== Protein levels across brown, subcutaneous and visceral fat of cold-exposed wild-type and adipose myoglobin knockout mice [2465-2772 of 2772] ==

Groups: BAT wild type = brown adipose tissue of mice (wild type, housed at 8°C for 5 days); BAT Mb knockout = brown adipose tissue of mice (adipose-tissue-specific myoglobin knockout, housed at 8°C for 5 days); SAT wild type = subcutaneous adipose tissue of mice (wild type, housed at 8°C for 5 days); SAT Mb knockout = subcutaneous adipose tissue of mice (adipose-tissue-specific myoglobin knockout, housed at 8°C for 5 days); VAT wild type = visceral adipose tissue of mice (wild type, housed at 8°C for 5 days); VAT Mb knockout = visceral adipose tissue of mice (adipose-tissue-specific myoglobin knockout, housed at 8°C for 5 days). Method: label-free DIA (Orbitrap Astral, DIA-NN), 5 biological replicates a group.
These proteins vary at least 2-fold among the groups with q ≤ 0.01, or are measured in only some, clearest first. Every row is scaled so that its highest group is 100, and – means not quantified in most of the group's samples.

Gene name	Accession	Protein	BAT wild type	BAT Mb knockout	SAT wild type	SAT Mb knockout	VAT wild type	VAT Mb knockout
Radil	Q69Z89	Ras-associating and dilute domain-containing protein	91	74	100	88	46	49
Mtdh	Q80WJ7	Protein LYRIC	94	100	46	49	56	45
Ptp4a2	O70274	Protein tyrosine phosphatase type IVA 2	51	45	91	84	100	90
Irs1	P35569	Insulin receptor substrate 1	39	39	100	85	47	48
Tbc1d7	Q9D0K0	TBC1 domain family member 7	49	42	86	100	87	76
Gpaa1	Q9WTK3	GPI-anchor transamidase component GPAA1	55	49	100	85	78	81
Fcer1g	P20491	High affinity immunoglobulin epsilon receptor subunit gamma	27	38	33	65	100	67
Slc44a3	Q921V7	Choline transporter-like protein 3	41	44	97	100	67	74
Zhx3	Q8C0Q2	Zinc fingers and homeoboxes protein 3	49	58	78	100	59	77
Fbxw5	Q9QXW2	F-box/WD repeat-containing protein 5	92	100	63	61	57	48
Arl8a	Q8VEH3	ADP-ribosylation factor-like protein 8A	90	100	47	46	59	42
Hagh	Q99KB8	Hydroxyacylglutathione hydrolase, mitochondrial	100	86	64	55	48	48
Stk11ip	Q3TAA7	Serine/threonine-protein kinase 11-interacting protein	48	59	99	99	100	93
Tubgcp4	Q9D4F8	Gamma-tubulin complex component 4	42	44	78	100	92	88
Elob	P62869	Elongin-B	89	100	54	51	65	46
Ptk7	Q8BKG3	Inactive tyrosine-protein kinase 7	40	44	48	45	100	90
Sf3b4	Q8QZY9	Splicing factor 3B subunit 4	100	100	49	51	71	43
Fndc3a	Q8BX90	Fibronectin type-III domain-containing protein 3A	52	46	51	62	98	100
Rgs7	O54829	Regulator of G-protein signaling 7	79	69	100	80	44	50
Col3a1	P08121	Collagen alpha-1(III) chain	42	36	72	100	61	72
Zfyve19	Q9DAZ9	Abscission/NoCut checkpoint regulator	43	41	100	65	79	49
Cd300lg	Q1ERP8	CMRF35-like molecule 9	93	100	74	57	61	44
Pus7l	Q8CE46	Pseudouridylate synthase PUS7L	100	83	46	41	52	55
Osbpl1a	Q91XL9	Oxysterol-binding protein-related protein 1	57	47	100	83	68	70
Myh14	Q6URW6	Myosin-14	44	46	71	79	93	100
Lrrc25	Q8K1T1	Leucine-rich repeat-containing protein 25	32	38	52	68	100	68
Stx3	Q64704	Syntaxin-3	100	83	36	52	66	58
Atp5if1	O35143	ATPase inhibitor, mitochondrial	51	63	52	48	93	100
Efemp2	Q9WVJ9	EGF-containing fibulin-like extracellular matrix protein 2	44	50	70	95	100	85
Sh3bp5	Q9Z131	SH3 domain-binding protein 5	100	97	44	46	54	52
Arrb1	Q8BWG8	Beta-arrestin-1	48	52	72	74	100	93
Sh3bp1	P55194	SH3 domain-binding protein 1	38	40	47	60	100	87
Brix1	Q9DCA5	Ribosome biogenesis protein BRX1 homolog	90	100	63	48	47	49
Uros	P51163	Uroporphyrinogen-III synthase	83	100	50	49	72	44
Rgcc	Q9DBX1	Regulator of cell cycle RGCC	100	92	38	47	62	34
Nrip2	Q9JHR9	Nuclear receptor-interacting protein 2	35	28	100	60	55	64
Fbln2	P37889	Fibulin-2	51	50	100	100	89	81
Dstyk	Q6XUX1	Dual serine/threonine and tyrosine protein kinase	46	66	86	100	86	86
Q9D937	Q9D937	Uncharacterized protein C11orf98 homolog	100	90	51	47	59	40
Cables1	Q9ESJ1	CDK5 and ABL1 enzyme substrate 1	85	100	78	66	62	45
Basp1	Q91XV3	Brain acid soluble protein 1	44	41	36	81	100	81
Rab3a	P63011	Ras-related protein Rab-3A	100	91	71	74	51	48
Spag7	Q7TNE3	Sperm-associated antigen 7	92	100	44	48	41	45
Pak4	Q8BTW9	Serine/threonine-protein kinase PAK 4	49	83	95	88	100	97
Aagab	Q8R2R3	Alpha- and gamma-adaptin-binding protein p34	46	45	61	80	100	74
Tnfaip8l2	Q9D8Y7	Tumor necrosis factor alpha-induced protein 8-like protein 2	32	47	54	96	75	100
Ifrd2	Q9D8U0	Interferon-related developmental regulator 2	100	87	42	40	41	41
Man2b2	O54782	Epididymis-specific alpha-mannosidase	54	50	71	79	100	95
Dhfr	P00375	Dihydrofolate reductase	48	51	83	100	85	97
Llgl2	Q3TJ91	LLGL scribble cell polarity complex component 2	99	100	73	70	51	46
Calm1/Calm2/Calm3	P0DP26	Calmodulin-1	74	100	28	36	68	36
Rab40c	Q8VHQ4	Ras-related protein Rab-40C	39	43	72	49	99	100
Mbd1	Q9Z2E2	Methyl-CpG-binding domain protein 1	100	100	56	74	35	73
U2af1l4	Q8BGJ9	Splicing factor U2AF 26 kDa subunit	100	97	39	34	82	68
S1pr1	O08530	Sphingosine 1-phosphate receptor 1	61	100	54	44	39	46
Rgs10	Q9CQE5	Regulator of G-protein signaling 10	35	34	35	41	100	63
Fgg	Q8VCM7	Fibrinogen gamma chain	81	100	48	53	46	42
Fkbpl	O35450	FK506-binding protein-like	55	43	100	95	75	97
Sh3bgrl3	Q91VW3	SH3 domain-binding glutamic acid-rich-like protein 3	27	40	32	48	100	82
Palm	Q9Z0P4	Paralemmin-1	50	49	91	100	98	77
Fgb	Q8K0E8	Fibrinogen beta chain	87	100	56	59	54	42
Inpp5d	Q9ES52	Phosphatidylinositol 3,4,5-trisphosphate 5-phosphatase 1	37	42	42	51	100	90
Ctsa	P16675	Lysosomal protective protein	61	49	64	84	100	89
Gcat	O88986	2-amino-3-ketobutyrate coenzyme A ligase, mitochondrial	100	90	97	82	49	47
Gstm7	Q80W21	Glutathione S-transferase Mu 7	88	100	47	59	63	53
Ptma	P26350	Prothymosin alpha	100	76	30	55	45	38
Mthfsd	Q3URQ7	Methenyltetrahydrofolate synthase domain-containing protein	56	50	73	84	95	100
Myo6	Q64331	Unconventional myosin-VI	50	49	100	91	82	87
Slc9a6	A1L3P4	Sodium/hydrogen exchanger 6	62	62	48	57	100	83
Dnajc9	Q91WN1	DnaJ homolog subfamily C member 9	99	100	46	46	72	44
Ttc33	Q9D6K7	Tetratricopeptide repeat protein 33	95	100	44	30	33	40
Lrrfip2	Q91WK0	Leucine-rich repeat flightless-interacting protein 2	100	90	49	53	70	58
Morf4l2	Q9R0Q4	Mortality factor 4-like protein 2	100	81	48	44	88	55
Spry4	Q9WTP2	Protein sprouty homolog 4	100	89	72	71	33	69
Fga	E9PV24	Fibrinogen alpha chain	84	100	43	59	45	40
Ebna1bp2	Q9D903	Probable rRNA-processing protein EBP2	100	74	37	51	58	53
Tram1	Q91V04	Translocating chain-associated membrane protein 1	44	41	69	81	100	96
Rfesd	Q8K2P6	Rieske domain-containing protein	96	100	53	52	64	48
Hcls1	P49710	Hematopoietic lineage cell-specific protein	44	43	48	60	100	85
Washc2	Q6PGL7	WASH complex subunit 2	100	99	48	63	75	55
Rap1a	P62835	Ras-related protein Rap-1A	49	48	82	69	73	100
Pnpo	Q91XF0	Pyridoxine-5'-phosphate oxidase	100	83	47	47	48	46
Pcdhga4	Q91XY4	Protocadherin gamma-A4	49	49	100	87	83	69
Znrf2	Q71FD5	E3 ubiquitin-protein ligase ZNRF2	45	43	100	75	94	59
Tmed10	Q9D1D4	Transmembrane emp24 domain-containing protein 10	55	47	77	72	73	100
Nudcd2	Q9CQ48	NudC domain-containing protein 2	49	54	100	86	83	84
Plod2	Q9R0B9	Procollagen-lysine,2-oxoglutarate 5-dioxygenase 2	56	34	69	49	98	100
Dph1	Q5NCQ5	2-(3-amino-3-carboxypropyl)histidine synthase subunit 1	86	100	51	48	59	69
Ppp2r2d	Q925E7	Serine/threonine-protein phosphatase 2A 55 kDa regulatory subunit B delta isoform	87	100	59	59	57	48
Pja1	O55176	E3 ubiquitin-protein ligase Praja-1	42	60	93	100	79	76
Rasgrp2	Q9QUG9	RAS guanyl-releasing protein 2	46	61	96	100	70	72
C2	P21180	Complement C2	46	45	67	75	100	92
Lrrc58	Q3UGP9	Leucine-rich repeat-containing protein 58	66	100	42	49	51	42
Cela1	Q91X79	Chymotrypsin-like elastase family member 1	29	47	33	75	83	100
Rxra	P28700	Retinoic acid receptor RXR-alpha	51	49	100	84	85	79
Steep1	Q8VDP2	STING ER exit protein	100	81	51	48	74	63
Sh3bgrl	Q9JJU8	Adapter Sh3bgrl	42	55	100	89	97	72
Yif1b	Q9CX30	Protein YIF1B	40	41	100	81	82	83
Vav3	Q9R0C8	Guanine nucleotide exchange factor VAV3	43	52	56	82	100	90
Pigh	Q5M9N4	Phosphatidylinositol N-acetylglucosaminyltransferase subunit H	100	77	41	72	40	56
Slc19a1	P41438	Reduced folate transporter	92	100	40	45	32	35
Tnc	Q80YX1	Tenascin	100	83	41	36	47	31
Pfdn1	Q9CWM4	Prefoldin subunit 1	70	100	42	39	77	28
Cdo1	P60334	Cysteine dioxygenase type 1	72	34	92	100	78	79
Dxo	O70348	Decapping and exoribonuclease protein	66	49	100	94	83	68
Hexa	P29416	Beta-hexosaminidase subunit alpha	52	46	59	56	100	80
Rbms1	Q91W59	RNA-binding motif, single-stranded-interacting protein 1	51	48	73	81	72	100
Med30	Q9CQI9	Mediator of RNA polymerase II transcription subunit 30	57	36	82	69	82	100
Nr2c2	P49117	Nuclear receptor subfamily 2 group C member 2	52	46	100	77	92	77
Sspn	Q62147	Sarcospan	100	91	72	57	39	69
Fgd4	Q91ZT5	FYVE, RhoGEF and PH domain-containing protein 4	42	36	46	62	90	100
Rfc1	P35601	Replication factor C subunit 1	100	88	44	50	83	86
Cggbp1	Q8BHG9	CGG triplet repeat-binding protein 1	100	92	59	56	63	47
Stard3	Q61542	StAR-related lipid transfer protein 3	82	100	46	60	56	70
Tdp2	Q9JJX7	Tyrosyl-DNA phosphodiesterase 2	100	33	48	37	51	56
Paxx	Q8K0Y7	Protein PAXX	87	100	73	62	56	33
Slc35f6	Q8VE96	Solute carrier family 35 member F6	86	100	50	65	58	70
Gnb5	P62881	Guanine nucleotide-binding protein subunit beta-5	89	77	100	90	48	55
Lims2	Q91XD2	LIM and senescent cell antigen-like-containing domain protein 2	51	49	94	88	78	100
Igfals	P70389	Insulin-like growth factor-binding protein complex acid labile subunit	48	72	64	100	89	100
Cd48	P18181	CD48 antigen	45	41	45	61	100	76
Tpm1	P58771	Tropomyosin alpha-1 chain	100	79	57	39	35	31
Pdlim4	P70271	PDZ and LIM domain protein 4	44	47	56	69	100	69
Snx18	Q91ZR2	Sorting nexin-18	94	100	38	44	93	63
Sec61a2	Q9JLR1	Protein transport protein Sec61 subunit alpha isoform 2	50	50	100	92	93	97
Emg1	O35130	Ribosomal RNA small subunit methyltransferase NEP1	79	100	53	46	57	50
Apoa2	P09813	Apolipoprotein A-II	54	100	45	42	38	29
Phf11	A6H5X4	PHD finger protein 11	100	71	51	39	38	64
Jam2	Q9JI59	Junctional adhesion molecule B	100	91	48	58	57	57
Rabepk	Q8VCH5	Rab9 effector protein with kelch motifs	42	46	80	100	70	57
Plau	P06869	Urokinase-type plasminogen activator	58	44	58	80	97	100
Ttc9c	Q810A3	Tetratricopeptide repeat protein 9C	100	94	59	46	73	59
Usp20	Q8C6M1	Ubiquitin carboxyl-terminal hydrolase 20	100	92	53	55	64	49
Aprt	P08030	Adenine phosphoribosyltransferase	43	42	37	36	100	87
Med6	Q921D4	Mediator of RNA polymerase II transcription subunit 6	71	100	37	59	43	64
Crp	P14847	C-reactive protein	77	100	35	64	56	59
Itga9	B8JK39	Integrin alpha-9	42	60	100	90	86	78
Trim47	Q8C0E3	E3 ubiquitin-protein ligase TRIM47	49	47	65	65	88	100
Churc1	Q6DG52	Protein Churchill	75	100	34	41	52	37
Cav2	Q9WVC3	Caveolin-2	42	38	71	100	53	59
Cadm3	Q99N28	Cell adhesion molecule 3	54	35	92	100	47	34
Calu	O35887	Calumenin	83	100	40	41	48	65
Mgmt	P26187	Methylated-DNA--protein-cysteine methyltransferase	86	100	50	58	75	73
Dipk2a	Q3USZ8	Divergent protein kinase domain 2A	65	49	82	85	92	100
Arxes1/Arxes2	C0HK79	Adipocyte-related X-chromosome expressed sequence 1	49	56	83	78	78	100
Gla	P51569	Alpha-galactosidase A	61	71	37	47	100	89
Tmem109	Q3UBX0	Voltage-gated monoatomic cation channel TMEM109	57	43	100	91	79	70
Bmper	Q8CJ69	BMP-binding endothelial regulator protein	33	37	44	54	93	100
Khk	P97328	Ketohexokinase	43	32	92	100	72	77
Mbl1	P39039	Mannose-binding protein A	93	100	88	94	64	45
Pcyox1l	Q8C7K6	Prenylcysteine oxidase 1-like	48	54	80	63	100	85
Kctd3	Q8BFX3	BTB/POZ domain-containing protein KCTD3	52	49	100	90	70	92
Mttp	O08601	Microsomal triglyceride transfer protein large subunit	38	44	82	100	66	62
Cd274	Q9EP73	Programmed cell death 1 ligand 1	100	75	51	39	33	41
Degs1	O09005	Sphingolipid delta(4)-desaturase DES1	55	48	72	100	75	98
Xylb	Q3TNA1	Xylulose kinase	44	48	100	80	89	79
Cstf2t	Q8C7E9	Cleavage stimulation factor subunit 2 tau variant	100	73	50	65	82	61
C1qtnf9	Q4ZJN1	Complement C1q and tumor necrosis factor-related protein 9	55	46	100	75	89	80
Pdk3	Q922H2	[Pyruvate dehydrogenase (acetyl-transferring)] kinase isozyme 3, mitochondrial	58	50	70	57	100	94
Clec1a	Q8BWY2	C-type lectin domain family 1 member A	100	68	68	48	51	47
Pgm1	Q9D0F9	Phosphoglucomutase-1	100	83	63	55	49	53
Iigp1	Q9QZ85	Interferon-inducible GTPase 1	50	64	86	100	67	67
Lsm1	Q8VC85	U6 snRNA-associated Sm-like protein LSm1	100	96	60	63	55	40
Npc2	Q9Z0J0	NPC intracellular cholesterol transporter 2	36	46	55	68	100	88
Il1rap	Q61730	Interleukin-1 receptor accessory protein	47	52	85	88	81	100
Eif2s2	Q99L45	Eukaryotic translation initiation factor 2 subunit 2	100	98	69	50	73	93
Cyfip2	Q5SQX6	Cytoplasmic FMR1-interacting protein 2	49	49	61	79	100	74
Cap2	Q9CYT6	Adenylyl cyclase-associated protein 2	100	78	95	53	50	45
Mylk2	Q8VCR8	Myosin light chain kinase 2, skeletal/cardiac muscle	69	39	100	63	43	50
Mgll	O35678	Monoglyceride lipase	45	50	100	100	73	56
Cdc37l1	Q9CZP7	Hsp90 co-chaperone Cdc37-like 1	90	100	52	65	64	47
Dnmt3a	O88508	DNA (cytosine-5)-methyltransferase 3A	49	45	87	78	100	100
Ccdc91	Q9D8L5	Coiled-coil domain-containing protein 91	45	50	74	83	100	75
Orc4	O88708	Origin recognition complex subunit 4	60	48	70	93	82	100
Ankrd40	Q5SUE8	Ankyrin repeat domain-containing protein 40	86	100	56	56	58	48
Tpp1	O89023	Tripeptidyl-peptidase 1	100	86	48	57	53	46
Kdr	P35918	Vascular endothelial growth factor receptor 2	91	100	61	54	55	49
Acsm5	Q8BGA8	Acyl-coenzyme A synthetase ACSM5, mitochondrial	52	48	100	92	61	59
Ppil4	Q9CXG3	Peptidyl-prolyl cis-trans isomerase-like 4	73	100	50	44	56	42
Fcn1	O70165	Ficolin-1	51	46	64	71	100	60
Mme	Q61391	Neprilysin	78	96	88	100	49	71
Xxylt1	Q3U4G3	Xyloside xylosyltransferase 1	47	51	100	82	79	85
Nrbp2	Q91V36	Nuclear receptor-binding protein 2	51	50	100	77	83	65
Ndrg1	Q62433	Protein NDRG1	48	50	100	74	59	48
Srp19	Q9D7A6	Signal recognition particle 19 kDa protein	100	94	52	50	71	77
Tanc2	A2A690	Protein TANC2	48	58	92	100	76	87
Serpinc1	P32261	Antithrombin-III	57	50	100	97	79	81
Actg2	P63268	Actin, gamma-enteric smooth muscle	66	37	87	100	77	75
Ggh	Q9Z0L8	Gamma-glutamyl hydrolase	58	49	86	91	100	90
Pde1a	Q61481	Dual specificity calcium/calmodulin-dependent 3',5'-cyclic nucleotide phosphodiesterase 1A	53	43	100	74	76	58
Rreb1	Q3UH06	Ras-responsive element-binding protein 1	99	100	42	48	43	52
Gorasp2	Q99JX3	Golgi reassembly-stacking protein 2	49	57	87	100	89	89
Rprd1a	Q8VDS4	Regulation of nuclear pre-mRNA domain-containing protein 1A	100	88	44	47	70	59
Gnl2	Q99LH1	Nucleolar GTP-binding protein 2	95	100	49	52	56	64
Cadm1	Q8R5M8	Cell adhesion molecule 1	100	93	48	33	85	61
Rbm45	Q8BHN5	RNA-binding protein 45	49	53	100	97	99	91
Uhrf2	Q7TMI3	E3 ubiquitin-protein ligase UHRF2	49	56	84	88	100	78
Flt4	P35917	Vascular endothelial growth factor receptor 3	79	100	64	80	67	40
Hpf1	Q8CFE2	Histone PARylation factor 1	91	100	43	56	92	90
Pros1	Q08761	Vitamin K-dependent protein S	48	59	58	67	97	100
Enpp2	Q9R1E6	Autotaxin	50	47	93	100	71	65
Dennd4b	Q3U1Y4	DENN domain-containing protein 4B	46	44	69	70	100	99
Zfp36l2	P23949	mRNA decay activator protein ZFP36L2	68	100	46	51	60	42
Mical2	Q8BML1	[F-actin]-monooxygenase MICAL2	50	52	100	93	79	81
Zfand3	Q497H0	AN1-type zinc finger protein 3	71	100	41	65	98	74
Q9CRC3	Q9CRC3	UPF0235 protein C15orf40 homolog	100	79	52	36	70	56
Pank3	Q8R2W9	Pantothenate kinase 3	55	42	70	100	70	80
Ctdsp1	P58466	Carboxy-terminal domain RNA polymerase II polypeptide A small phosphatase 1	50	50	100	82	84	63
Retreg2	Q6NS82	Reticulophagy regulator 2	100	83	51	69	46	48
Stard3nl	Q9DCI3	STARD3 N-terminal-like protein	50	45	67	69	100	91
Rps15	P62843	Small ribosomal subunit protein uS19	100	95	48	67	52	55
Marcks	P26645	Myristoylated alanine-rich C-kinase substrate	84	100	55	66	53	47
Fgfrl1	Q91V87	Fibroblast growth factor receptor-like 1	41	42	100	90	68	45
Scd1	P13516	Acyl-CoA desaturase 1	45	51	75	100	51	72
Lgals1	P16045	Galectin-1	46	48	81	94	100	73
Clcn3	P51791	H(+)/Cl(-) exchange transporter 3	98	100	57	61	46	56
Marveld1	Q7TQJ1	MARVEL domain-containing protein 1	65	60	100	80	43	72
Jund	P15066	Transcription factor JunD	49	45	74	68	100	97
Thtpa	Q8JZL3	Thiamine-triphosphatase	49	51	100	68	98	52
Stab1	Q8R4Y4	Stabilin-1	52	48	59	81	100	85
Sft2d2	Q8VD57	Vesicle transport protein SFT2B	98	100	63	60	48	59
Tsen54	Q8C2A2	tRNA-splicing endonuclease subunit Sen54	99	100	54	65	67	45
Trappc3	O55013	Trafficking protein particle complex subunit 3	48	52	96	71	100	98
Prodh	Q9WU79	Proline dehydrogenase 1, mitochondrial	100	94	83	56	45	45
Ccnd3	P30282	G1/S-specific cyclin-D3	61	48	79	78	100	92
Cactin	Q9CS00	Splicing factor Cactin	79	100	63	55	39	58
B4galt5	Q9JMK0	Beta-1,4-galactosyltransferase 5	100	83	48	62	41	65
C1ra	Q8CG16	Complement C1r-A subcomponent	46	51	100	90	73	100
Enpp5	Q9EQG7	Ectonucleotide pyrophosphatase/phosphodiesterase family member 5	49	55	100	82	97	64
Masp1	P98064	Mannan-binding lectin serine protease 1	100	94	69	84	49	46
Mcm2	P97310	DNA replication licensing factor MCM2	100	74	50	40	89	70
Scn7a	B1AYL1	Sodium channel protein type 7 subunit alpha	49	52	89	100	49	60
Pzp	Q61838	Pregnancy zone protein	89	100	64	76	59	41
Fadd	Q61160	FAS-associated death domain protein	60	49	92	77	100	96
Gtf2a2	Q80ZM7	Transcription initiation factor IIA subunit 2	68	47	79	83	100	79
Tm6sf1	P58749	Transmembrane 6 superfamily member 1	76	100	45	37	56	54
Elovl5	Q8BHI7	Very long chain fatty acid elongase 5	74	100	53	36	37	71
Slc18b1	D3Z5L6	MFS-type transporter SLC18B1	46	58	58	89	86	100
Cmc4	Q61908	Cx9C motif-containing protein 4	100	79	43	44	64	58
Serpina3n	Q91WP6	Serine protease inhibitor A3N	47	68	100	83	85	79
FRRS1	Q8K385	Ferric-chelate reductase 1	100	75	38	52	54	70
Mcm3	P25206	DNA replication licensing factor MCM3	97	100	46	54	99	92
Rrp12	Q6P5B0	RRP12-like protein	100	84	52	54	49	63
Dcun1d5	Q9CXV9	DCN1-like protein 5	100	98	60	47	59	68
Arpp19	P56212	cAMP-regulated phosphoprotein 19	96	100	59	47	66	46
Cd14	P10810	Monocyte differentiation antigen CD14	41	43	57	55	92	100
Pawr	Q925B0	PRKC apoptosis WT1 regulator protein	47	45	59	78	100	66
Eln	P54320	Elastin	73	43	100	87	98	68
Plek	Q9JHK5	Pleckstrin	59	65	44	85	100	100
Utp18	Q5SSI6	U3 small nucleolar RNA-associated protein 18 homolog	73	100	54	51	56	45
Smc4	Q8CG47	Structural maintenance of chromosomes protein 4	80	100	43	49	79	80
Cdc26	Q99JP4	Anaphase-promoting complex subunit CDC26	100	61	42	39	61	59
Dnase2	P56542	Deoxyribonuclease-2-alpha	61	61	40	44	94	100
Thbs1	P35441	Thrombospondin-1	48	54	81	59	100	58
Zmym4	A2A791	Zinc finger MYM-type protein 4	44	54	100	99	73	80
Aph1a	Q8BVF7	Gamma-secretase subunit APH-1A	88	64	46	61	100	58
Fbxo42	Q6PDJ6	F-box only protein 42	46	59	100	82	73	70
Nutf2	P61971	Nuclear transport factor 2	88	100	83	85	63	49
Sp1	O89090	Transcription factor Sp1	75	100	53	58	39	53
Lcat	P16301	Phosphatidylcholine-sterol acyltransferase	68	100	68	65	73	43
Scpep1	Q920A5	Retinoid-inducible serine carboxypeptidase	98	98	49	52	72	100
Alg11	Q3TZM9	GDP-Man:Man(3)GlcNAc(2)-PP-Dol alpha-1,2-mannosyltransferase	48	57	75	99	86	100
Surf4	Q64310	Surfeit locus protein 4	50	48	64	77	73	100
Tma7	Q8K003	Translation machinery-associated protein 7	100	90	49	47	76	50
Thbs4	Q9Z1T2	Thrombospondin-4	93	69	100	91	47	55
Nifk	Q91VE6	MKI67 FHA domain-interacting nucleolar phosphoprotein	79	100	50	43	41	51
Taok3	Q8BYC6	Serine/threonine-protein kinase TAO3	53	49	59	56	98	100
Myo5a	Q99104	Unconventional myosin-Va	44	56	72	68	96	100
Dnttip1	Q99LB0	Deoxynucleotidyltransferase terminal-interacting protein 1	47	54	85	81	76	100
P04941	P04941	Ig kappa chain V-VI region NQ2-48.2.2	42	59	84	100	95	80
Znf219	Q6IQX8	Zinc finger protein 219	100	67	57	53	47	40
Cdkn1b	P46414	Cyclin-dependent kinase inhibitor 1B	100	87	57	46	95	49
Glyctk	Q8QZY2	Glycerate kinase	65	49	100	98	66	80
Col4a2	P08122	Collagen alpha-2(IV) chain	64	45	100	92	67	64
Agt	P11859	Angiotensinogen	44	54	62	71	100	68
Ulk1	O70405	Serine/threonine-protein kinase ULK1	92	100	71	59	49	48
Q8WUR0	Q8WUR0	Protein C19orf12 homolog	100	94	59	46	45	58
Fetub	Q9QXC1	Fetuin-B	48	62	83	96	95	100
Scyl3	Q9DBQ7	Protein-associating with the carboxyl-terminal domain of ezrin	43	57	55	72	71	100
Zfp91	Q62511	E3 ubiquitin-protein ligase ZFP91	100	87	62	57	63	48
Irak2	Q8CFA1	Interleukin-1 receptor-associated kinase-like 2	100	83	81	63	53	50
Yap1	P46938	Transcriptional coactivator YAP1	49	57	78	88	100	76
Rce1	P57791	CAAX prenyl protease 2	83	100	67	60	49	56
Clic1	Q9Z1Q5	Chloride intracellular channel protein 1	47	43	47	48	71	100
Naa40	Q8VE10	N-alpha-acetyltransferase 40	100	85	47	61	71	81
Myl6b	Q8CI43	Myosin light chain 6B	55	45	79	76	100	62
Emilin1	Q99K41	EMILIN-1	100	61	46	46	65	54
Ppfia2	Q8BSS9	Liprin-alpha-2	47	70	85	92	79	100
B4galt7	Q8R087	Beta-1,4-galactosyltransferase 7	60	49	70	69	71	100
Serpina1e	Q00898	Alpha-1-antitrypsin 1-5	99	100	50	46	74	44
Casc3	Q8K3W3	Protein CASC3	100	97	55	61	71	49
Glrx	Q9QUH0	Glutaredoxin-1	80	100	49	61	75	52
Tmem106a	Q8VC04	Transmembrane protein 106A	52	48	62	53	96	100
Yod1	Q8CB27	Ubiquitin thioesterase OTU1	89	100	67	79	54	45
Cxxc1	Q9CWW7	CXXC-type zinc finger protein 1	70	51	61	48	82	100
Nup62	Q63850	Nuclear pore glycoprotein p62	74	100	50	51	73	61
Apoc1	P34928	Apolipoprotein C-I	85	81	49	58	100	56
Alg3	Q8K2A8	Dol-P-Man:Man(5)GlcNAc(2)-PP-Dol alpha-1,3-mannosyltransferase	100	83	47	69	51	80
Cdk19	Q8BWD8	Cyclin-dependent kinase 19	47	61	74	49	64	100
Utp3	Q9JI13	Something about silencing protein 10	100	98	46	54	87	71
Ap4s1	Q9WVL1	AP-4 complex subunit sigma-1	47	48	61	70	77	100
Mettl3	Q8C3P7	N(6)-adenosine-methyltransferase catalytic subunit METTL3	48	50	77	92	74	100
Nbr1	P97432	Next to BRCA1 gene 1 protein	80	100	58	50	50	55
Ttpa	Q8BWP5	Alpha-tocopherol transfer protein	48	56	100	89	66	78
Ube2l6	Q9QZU9	Ubiquitin/ISG15-conjugating enzyme E2 L6	48	78	89	92	100	55
Serpine2	Q07235	Glia-derived nexin	48	57	100	89	69	88
Yeats4	Q9CR11	YEATS domain-containing protein 4	72	49	97	77	84	100
Vamp4	O70480	Vesicle-associated membrane protein 4	57	65	50	64	100	84